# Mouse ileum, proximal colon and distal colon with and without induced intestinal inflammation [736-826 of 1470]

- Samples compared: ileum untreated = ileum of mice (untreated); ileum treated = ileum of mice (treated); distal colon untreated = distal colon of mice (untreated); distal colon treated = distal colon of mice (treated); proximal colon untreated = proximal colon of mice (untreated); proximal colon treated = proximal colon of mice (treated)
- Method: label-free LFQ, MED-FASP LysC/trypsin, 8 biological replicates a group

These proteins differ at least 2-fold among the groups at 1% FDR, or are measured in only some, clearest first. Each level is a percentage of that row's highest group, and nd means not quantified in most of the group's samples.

- Itga7, Integrin alpha-7  ileum untreated = 36, ileum treated = 29, distal colon untreated = 83, distal colon treated = 100, proximal colon untreated = 78, proximal colon treated = 87
- Sorbs1, Sorbin and SH3 domain-containing protein 1  ileum untreated = 35, ileum treated = 35, distal colon untreated = 81, distal colon treated = 100, proximal colon untreated = 49, proximal colon treated = 57
- Pld1, Phospholipase D1  ileum untreated = 86, ileum treated = 100, distal colon untreated = 46, distal colon treated = 45, proximal colon untreated = 63, proximal colon treated = 55
- Fhit, Bis(5'-adenosyl)-triphosphatase  ileum untreated = 37, ileum treated = 45, distal colon untreated = 100, distal colon treated = 81, proximal colon untreated = 94, proximal colon treated = 71
- Nt5dc3, 5'-nucleotidase domain-containing protein 3  ileum untreated = 36, ileum treated = 42, distal colon untreated = 95, distal colon treated = 77, proximal colon untreated = 100, proximal colon treated = 85
- Bcat2, Branched-chain-amino-acid aminotransferase, mitochondrial  ileum untreated = 40, ileum treated = 39, distal colon untreated = 68, distal colon treated = 66, proximal colon untreated = 100, proximal colon treated = 79
- Ppa1, Inorganic pyrophosphatase  ileum untreated = 41, ileum treated = 44, distal colon untreated = 100, distal colon treated = 91, proximal colon untreated = 48, proximal colon treated = 53
- Card19, Caspase recruitment domain-containing protein 19  ileum untreated = 42, ileum treated = 30, distal colon untreated = 94, distal colon treated = 100, proximal colon untreated = 70, proximal colon treated = 60
- Cdh17, Cadherin-17  ileum untreated = 80, ileum treated = 100, distal colon untreated = 57, distal colon treated = 48, proximal colon untreated = 47, proximal colon treated = 53
- Pstpip2, Proline-serine-threonine phosphatase-interacting protein 2  ileum untreated = 80, ileum treated = 100, distal colon untreated = 39, distal colon treated = 41, proximal colon untreated = 53, proximal colon treated = 50
- Pter, N-acetyltaurine hydrolase  ileum untreated = 36, ileum treated = 41, distal colon untreated = 100, distal colon treated = 63, proximal colon untreated = 67, proximal colon treated = 61
- Aldh16a1, Aldehyde dehydrogenase family 16 member A1  ileum untreated = 87, ileum treated = 100, distal colon untreated = 50, distal colon treated = 46, proximal colon untreated = 59, proximal colon treated = 55
- Rdh13, Retinol dehydrogenase 13  ileum untreated = 46, ileum treated = 59, distal colon untreated = 100, distal colon treated = 82, proximal colon untreated = 95, proximal colon treated = 75
- Mocs1, Molybdenum cofactor biosynthesis protein 1  ileum untreated = 72, ileum treated = 100, distal colon untreated = 48, distal colon treated = 49, proximal colon untreated = 47, proximal colon treated = 41
- Rbp4, Retinol-binding protein 4  ileum untreated = 26, ileum treated = 16, distal colon untreated = 35, distal colon treated = 31, proximal colon untreated = 100, proximal colon treated = 50
- Serping1, Plasma protease C1 inhibitor  ileum untreated = 43, ileum treated = 43, distal colon untreated = 35, distal colon treated = 94, proximal colon untreated = 35, proximal colon treated = 100
- Paics, Bifunctional phosphoribosylaminoimidazole carboxylase/phosphoribosylaminoimidazole succinocarboxamide synthetase  ileum untreated = 48, ileum treated = 48, distal colon untreated = 81, distal colon treated = 100, proximal colon untreated = 52, proximal colon treated = 69
- Islr, Immunoglobulin superfamily containing leucine-rich repeat protein  ileum untreated = 33, ileum treated = 31, distal colon untreated = 49, distal colon treated = 86, proximal colon untreated = 57, proximal colon treated = 100
- Casz1, Zinc finger protein castor homolog 1  ileum untreated = 100, ileum treated = 79, distal colon untreated = 54, distal colon treated = 43, proximal colon untreated = 45, proximal colon treated = 36
- Mia3, Transport and Golgi organization protein 1 homolog  ileum untreated = 42, ileum treated = 38, distal colon untreated = 65, distal colon treated = 44, proximal colon untreated = 100, proximal colon treated = 73
- Agmo, Alkylglycerol monooxygenase  ileum untreated = 100, ileum treated = 60, distal colon untreated = 21, distal colon treated = 23, proximal colon untreated = 30, proximal colon treated = nd
- Flna, Filamin-A  ileum untreated = 35, ileum treated = 33, distal colon untreated = 74, distal colon treated = 100, proximal colon untreated = 49, proximal colon treated = 66
- Slc2a9, Solute carrier family 2, facilitated glucose transporter member 9  ileum untreated = 100, ileum treated = 93, distal colon untreated = nd, distal colon treated = nd, proximal colon untreated = 26, proximal colon treated = 26
- Tha1, L-threonine aldolase  ileum untreated = 45, ileum treated = 60, distal colon untreated = 84, distal colon treated = 93, proximal colon untreated = 100, proximal colon treated = 93
- Abi3bp, ABI family member 3 binding protein  ileum untreated = 21, ileum treated = 20, distal colon untreated = 100, distal colon treated = 46, proximal colon untreated = 30, proximal colon treated = 22
- Dhx32, Putative pre-mRNA-splicing factor ATP-dependent RNA helicase DHX32  ileum untreated = 52, ileum treated = 47, distal colon untreated = 90, distal colon treated = 63, proximal colon untreated = 100, proximal colon treated = 80
- Psmb8, Proteasome subunit beta type-8  ileum untreated = 96, ileum treated = 100, distal colon untreated = 24, distal colon treated = 54, proximal colon untreated = 25, proximal colon treated = 63
- Spint1, Kunitz-type protease inhibitor 1  ileum untreated = 83, ileum treated = 100, distal colon untreated = 51, distal colon treated = 45, proximal colon untreated = 57, proximal colon treated = 56
- Kctd14, Potassium channel tetramerisation domain containing 14  ileum untreated = nd, ileum treated = nd, distal colon untreated = 40, distal colon treated = 33, proximal colon untreated = 100, proximal colon treated = 65
- Elapor1, Endosome/lysosome-associated apoptosis and autophagy regulator 1  ileum untreated = 32, ileum treated = 30, distal colon untreated = 51, distal colon treated = 24, proximal colon untreated = 100, proximal colon treated = 69
- Ces1e, Carboxylesterase 1E  ileum untreated = 27, ileum treated = 28, distal colon untreated = 37, distal colon treated = 24, proximal colon untreated = 100, proximal colon treated = 34
- Acp5, Tartrate-resistant acid phosphatase type 5  ileum untreated = 35, ileum treated = 56, distal colon untreated = 73, distal colon treated = 100, proximal colon untreated = 46, proximal colon treated = 84
- P2rx4, P2X purinoceptor 4  ileum untreated = 50, ileum treated = 47, distal colon untreated = 89, distal colon treated = 100, proximal colon untreated = 83, proximal colon treated = 100
- Cog3, Conserved oligomeric Golgi complex subunit 3  ileum untreated = 48, ileum treated = 47, distal colon untreated = 82, distal colon treated = 62, proximal colon untreated = 100, proximal colon treated = 80
- Acox1, Peroxisomal acyl-coenzyme A oxidase 1  ileum untreated = 86, ileum treated = 100, distal colon untreated = 36, distal colon treated = 49, proximal colon untreated = 90, proximal colon treated = 69
- Synm, Synemin  ileum untreated = 27, ileum treated = 22, distal colon untreated = 96, distal colon treated = 100, proximal colon untreated = 33, proximal colon treated = 40
- Slc9a3, Sodium/hydrogen exchanger 3  ileum untreated = 21, ileum treated = 27, distal colon untreated = 41, distal colon treated = 34, proximal colon untreated = 56, proximal colon treated = 100
- Mcrip2, MAPK regulated corepressor interacting protein 2  ileum untreated = 36, ileum treated = 29, distal colon untreated = 75, distal colon treated = 52, proximal colon untreated = 100, proximal colon treated = 54
- Nt5c, 5'(3')-deoxyribonucleotidase, cytosolic type  ileum untreated = 34, ileum treated = 46, distal colon untreated = 96, distal colon treated = 100, proximal colon untreated = 52, proximal colon treated = 60
- Mlkl, Mixed lineage kinase domain-like protein  ileum untreated = 30, ileum treated = 35, distal colon untreated = 40, distal colon treated = 93, proximal colon untreated = 41, proximal colon treated = 100
- Slc1a4, Neutral amino acid transporter A  ileum untreated = 30, ileum treated = 29, distal colon untreated = 35, distal colon treated = 17, proximal colon untreated = 100, proximal colon treated = 53
- Flot1, Flotillin-1  ileum untreated = 35, ileum treated = 28, distal colon untreated = 54, distal colon treated = 100, proximal colon untreated = 42, proximal colon treated = 60
- Mrc2, C-type mannose receptor 2  ileum untreated = 47, ileum treated = 35, distal colon untreated = 37, distal colon treated = 80, proximal colon untreated = 37, proximal colon treated = 100
- Gbp7, Guanylate-binding protein 7  ileum untreated = 65, ileum treated = 68, distal colon untreated = 28, distal colon treated = 96, proximal colon untreated = 29, proximal colon treated = 100
- Gstt3, Glutathione S-transferase theta-3  ileum untreated = 46, ileum treated = 49, distal colon untreated = 87, distal colon treated = 78, proximal colon untreated = 100, proximal colon treated = 65
- Igf2bp2, Insulin-like growth factor 2 mRNA-binding protein 2  ileum untreated = 63, ileum treated = 66, distal colon untreated = 42, distal colon treated = 31, proximal colon untreated = 100, proximal colon treated = 72
- Cyp39a1, 24-hydroxycholesterol 7-alpha-hydroxylase  ileum untreated = 37, ileum treated = nd, distal colon untreated = 100, distal colon treated = 62, proximal colon untreated = 93, proximal colon treated = nd
- Sipa1, Signal-induced proliferation-associated protein 1  ileum untreated = 100, ileum treated = 95, distal colon untreated = 39, distal colon treated = 79, proximal colon untreated = 50, proximal colon treated = 70
- H2-D1, H-2 class I histocompatibility antigen, D-B alpha chain  ileum untreated = 100, ileum treated = 97, distal colon untreated = 30, distal colon treated = 66, proximal colon untreated = 33, proximal colon treated = 62
- Slc12a8, Solute carrier family 12 member 8  ileum untreated = 43, ileum treated = 32, distal colon untreated = 42, distal colon treated = 24, proximal colon untreated = 100, proximal colon treated = 54
- Ptgis, Prostacyclin synthase  ileum untreated = 42, ileum treated = 29, distal colon untreated = 75, distal colon treated = 100, proximal colon untreated = 52, proximal colon treated = 57
- Cnrip1, CB1 cannabinoid receptor-interacting protein 1  ileum untreated = 30, ileum treated = 34, distal colon untreated = 32, distal colon treated = 100, proximal colon untreated = 30, proximal colon treated = 46
- Bin2, Bridging integrator 2  ileum untreated = 55, ileum treated = 64, distal colon untreated = 22, distal colon treated = 100, proximal colon untreated = 29, proximal colon treated = 95
- Pzp, Pregnancy zone protein  ileum untreated = 45, ileum treated = 40, distal colon untreated = 35, distal colon treated = 96, proximal colon untreated = 34, proximal colon treated = 100
- B4galt3, Beta-1,4-galactosyltransferase 3  ileum untreated = 55, ileum treated = 40, distal colon untreated = 86, distal colon treated = 86, proximal colon untreated = 100, proximal colon treated = 83
- Lman1, Protein ERGIC-53  ileum untreated = 100, ileum treated = 94, distal colon untreated = 61, distal colon treated = 46, proximal colon untreated = 75, proximal colon treated = 65
- Wdfy4, WD repeat- and FYVE domain-containing protein 4  ileum untreated = 96, ileum treated = 100, distal colon untreated = 38, distal colon treated = 63, proximal colon untreated = 37, proximal colon treated = 65
- Tapbp, Tapasin  ileum untreated = 100, ileum treated = 76, distal colon untreated = 29, distal colon treated = 80, proximal colon untreated = 39, proximal colon treated = 67
- Lmna, Prelamin-A/C  ileum untreated = 49, ileum treated = 44, distal colon untreated = 100, distal colon treated = 78, proximal colon untreated = 76, proximal colon treated = 62
- Smpdl3b, Acid sphingomyelinase-like phosphodiesterase 3b  ileum untreated = 87, ileum treated = 100, distal colon untreated = 28, distal colon treated = 44, proximal colon untreated = 29, proximal colon treated = 46
- Stat1, Signal transducer and activator of transcription 1  ileum untreated = 84, ileum treated = 100, distal colon untreated = 28, distal colon treated = 89, proximal colon untreated = 29, proximal colon treated = 90
- Tppp, Tubulin polymerization-promoting protein  ileum untreated = 47, ileum treated = 46, distal colon untreated = 100, distal colon treated = 43, proximal colon untreated = 79, proximal colon treated = 43
- Stxbp6, Syntaxin-binding protein 6  ileum untreated = 40, ileum treated = 39, distal colon untreated = 74, distal colon treated = 100, proximal colon untreated = 68, proximal colon treated = 50
- Vav1, Proto-oncogene vav  ileum untreated = 100, ileum treated = 82, distal colon untreated = 42, distal colon treated = 97, proximal colon untreated = 43, proximal colon treated = 81
- Panx1, Pannexin-1  ileum untreated = 100, ileum treated = 95, distal colon untreated = 31, distal colon treated = 40, proximal colon untreated = 47, proximal colon treated = 66
- Nhlrc3, NHL repeat-containing protein 3  ileum untreated = 37, ileum treated = 46, distal colon untreated = 83, distal colon treated = 74, proximal colon untreated = 99, proximal colon treated = 100
- Entpd7, Ectonucleoside triphosphate diphosphohydrolase 7  ileum untreated = 100, ileum treated = 89, distal colon untreated = 53, distal colon treated = 38, proximal colon untreated = 79, proximal colon treated = 52
- Inf2, Inverted formin-2  ileum untreated = 48, ileum treated = 29, distal colon untreated = 65, distal colon treated = 95, proximal colon untreated = 57, proximal colon treated = 100
- Lama2, Laminin subunit alpha-2  ileum untreated = 32, ileum treated = 21, distal colon untreated = 46, distal colon treated = 100, proximal colon untreated = 69, proximal colon treated = 70
- Esrp2, Epithelial splicing regulatory protein 2  ileum untreated = 37, ileum treated = 44, distal colon untreated = 72, distal colon treated = 85, proximal colon untreated = 79, proximal colon treated = 100
- Crip1, Cysteine-rich protein 1  ileum untreated = 88, ileum treated = 100, distal colon untreated = 80, distal colon treated = 53, proximal colon untreated = 60, proximal colon treated = 39
- Prpsap1, Phosphoribosyl pyrophosphate synthase-associated protein 1  ileum untreated = 95, ileum treated = 100, distal colon untreated = 54, distal colon treated = 46, proximal colon untreated = 80, proximal colon treated = 73
- Vat1l, Synaptic vesicle membrane protein VAT-1 homolog-like  ileum untreated = 50, ileum treated = 39, distal colon untreated = 59, distal colon treated = 84, proximal colon untreated = 100, proximal colon treated = 95
- Acta2, Actin, aortic smooth muscle  ileum untreated = 35, ileum treated = 29, distal colon untreated = 90, distal colon treated = 100, proximal colon untreated = 41, proximal colon treated = 50
- Ampd3, AMP deaminase 3  ileum untreated = 56, ileum treated = 47, distal colon untreated = 76, distal colon treated = 58, proximal colon untreated = 100, proximal colon treated = 84
- Pgrmc1, Membrane-associated progesterone receptor component 1  ileum untreated = 83, ileum treated = 100, distal colon untreated = 52, distal colon treated = 47, proximal colon untreated = 74, proximal colon treated = 67
- Zg16, Zymogen granule membrane protein 16  ileum untreated = 51, ileum treated = 58, distal colon untreated = 100, distal colon treated = 100, proximal colon untreated = 27, proximal colon treated = 89
- Prkar2b, cAMP-dependent protein kinase type II-beta regulatory subunit  ileum untreated = 100, ileum treated = 94, distal colon untreated = 41, distal colon treated = 58, proximal colon untreated = 54, proximal colon treated = 52
- Gal, Galanin peptides  ileum untreated = 89, ileum treated = 91, distal colon untreated = 22, distal colon treated = 27, proximal colon untreated = 100, proximal colon treated = 84
- Ttc39b, Tetratricopeptide repeat protein 39B  ileum untreated = 53, ileum treated = 50, distal colon untreated = 87, distal colon treated = 94, proximal colon untreated = 85, proximal colon treated = 100
- Tapbpl, Tapasin-related protein  ileum untreated = 100, ileum treated = 87, distal colon untreated = 37, distal colon treated = 51, proximal colon untreated = 47, proximal colon treated = 57
- Cog2, Conserved oligomeric Golgi complex subunit 2  ileum untreated = 41, ileum treated = 37, distal colon untreated = 70, distal colon treated = 61, proximal colon untreated = 100, proximal colon treated = 74
- Cdx2, Homeobox protein CDX-2  ileum untreated = 44, ileum treated = 41, distal colon untreated = 29, distal colon treated = 22, proximal colon untreated = 100, proximal colon treated = 65
- Myo15b, Myosin XVB  ileum untreated = 88, ileum treated = 100, distal colon untreated = 48, distal colon treated = 47, proximal colon untreated = 59, proximal colon treated = 51
- Sri, Sorcin  ileum untreated = 51, ileum treated = 48, distal colon untreated = 100, distal colon treated = 89, proximal colon untreated = 92, proximal colon treated = 81
- Gbp2, Guanylate-binding protein 2  ileum untreated = 55, ileum treated = 61, distal colon untreated = 35, distal colon treated = 100, proximal colon untreated = 27, proximal colon treated = 100
- Lpxn, Leupaxin  ileum untreated = 85, ileum treated = 100, distal colon untreated = 35, distal colon treated = 72, proximal colon untreated = 35, proximal colon treated = 69
- Patj, InaD-like protein  ileum untreated = 67, ileum treated = 100, distal colon untreated = 43, distal colon treated = 45, proximal colon untreated = 36, proximal colon treated = 44
- Baiap2l2, BAR/IMD domain-containing adapter protein 2-like 2  ileum untreated = 100, ileum treated = 95, distal colon untreated = 54, distal colon treated = 44, proximal colon untreated = 61, proximal colon treated = 54
- Ptp4a1, Protein tyrosine phosphatase type IVA 1  ileum untreated = 33, ileum treated = 25, distal colon untreated = 78, distal colon treated = 70, proximal colon untreated = 100, proximal colon treated = 67
- Lyn, Tyrosine-protein kinase Lyn  ileum untreated = 100, ileum treated = 95, distal colon untreated = 52, distal colon treated = 67, proximal colon untreated = 48, proximal colon treated = 66